== Leaf proteome of wild-type and UPP-knockdown Arabidopsis thaliana over a high-light time course ==

Five-week-old Arabidopsis plants, either wild type or a line silenced by artificial microRNA for uracil phosphoribosyltransferase (UPP), were kept in control light or moved to high light for 3, 8 or 24 hours, and whole leaves were analysed. UPP is a pyrimidine salvage enzyme that converts uracil to UMP in the chloroplast. Plants lacking it have very little Rieske iron-sulfur protein (PetC), so electron transport through the cytochrome b6/f complex is blocked. The study found nucleotide levels unchanged in the knockdown, so this role appears unrelated to the enzyme's usual function in nucleotide homeostasis.

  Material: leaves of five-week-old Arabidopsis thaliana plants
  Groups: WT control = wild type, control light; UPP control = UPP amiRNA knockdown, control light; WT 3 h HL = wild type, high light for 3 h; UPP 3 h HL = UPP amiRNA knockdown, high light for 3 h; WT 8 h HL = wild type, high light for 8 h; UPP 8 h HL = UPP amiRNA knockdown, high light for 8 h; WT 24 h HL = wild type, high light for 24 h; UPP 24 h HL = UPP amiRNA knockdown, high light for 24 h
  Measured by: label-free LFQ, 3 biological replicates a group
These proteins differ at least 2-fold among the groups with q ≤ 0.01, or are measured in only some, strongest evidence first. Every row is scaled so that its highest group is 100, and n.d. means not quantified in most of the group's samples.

Gene name	Protein name	WT control	UPP control	WT 3 h HL	UPP 3 h HL	WT 8 h HL	UPP 8 h HL	WT 24 h HL	UPP 24 h HL
CHS	Chalcone synthase	7	4	7	6	40	30	83	100
F3H	Naringenin,2-oxoglutarate 3-dioxygenase	16	14	14	17	24	18	82	100
MEE13.8	P-loop containing nucleoside triphosphate hydrolases superfamily protein	88	100	21	24	17	20	21	26
PAL1	Phenylalanine ammonia-lyase 1	30	30	32	34	45	47	89	100
FLS1	Flavonol synthase/flavanone 3-hydroxylase	20	26	32	23	37	28	71	100
CHI3	Probable chalcone--flavanone isomerase 3	25	25	26	24	26	33	96	100
UGT75C1	UDP-glycosyltransferase 75C1	26	18	23	17	17	32	84	100
PAL2	Phenylalanine ammonia-lyase 2	35	33	31	34	38	37	61	100
NMT3	Phosphoethanolamine N-methyltransferase 3	37	37	61	73	94	100	66	63
CHI1	Chalcone--flavanone isomerase 1	46	44	51	43	49	58	95	100
KAT5	3-ketoacyl-CoA thiolase 5, peroxisomal	50	49	51	49	59	61	86	100
PAP1	Probable plastid-lipid-associated protein 1, chloroplastic	49	51	70	72	100	98	91	86
BCAT4	Methionine aminotransferase BCAT4	53	46	52	64	80	100	99	83
UGT89C1	Flavonol 7-O-rhamnosyltransferase	61	50	59	52	61	62	92	100
ECT2	YTH domain-containing protein ECT2	47	53	75	77	100	90	68	87
CSP2	Cold shock protein 2	32	37	57	60	100	57	46	61
ABC1K1	Protein ACTIVITY OF BC1 COMPLEX KINASE 1, chloroplastic	79	57	39	78	n.d.	n.d.	100	88
APR3	5'-adenylylsulfate reductase 3, chloroplastic	48	52	36	46	57	57	100	91
F13I12.120	Thylakoid soluble phosphoprotein	99	100	61	47	49	52	55	53
RD29A	Low-temperature-induced 78 kDa protein	45	41	52	51	100	49	55	78
LIR1	Light-regulated protein 1, chloroplastic	81	100	77	65	73	49	47	49
COR15A	Protein COLD-REGULATED 15A, chloroplastic	51	48	71	51	100	55	63	78

The phenylpropanoid and flavonoid pathway dominates the variable proteins: PAL1, PAL2, chalcone synthase, chalcone isomerases, F3H, FLS1 and flavonoid glycosyltransferases rise mainly after 24 h of high light, slightly more in the knockdown than in wild type. Stress and cold-responsive proteins such as COR15A and RD29A peak in wild type at 8 h. Light-regulated protein LIR1 and a thylakoid soluble phosphoprotein are highest under control light.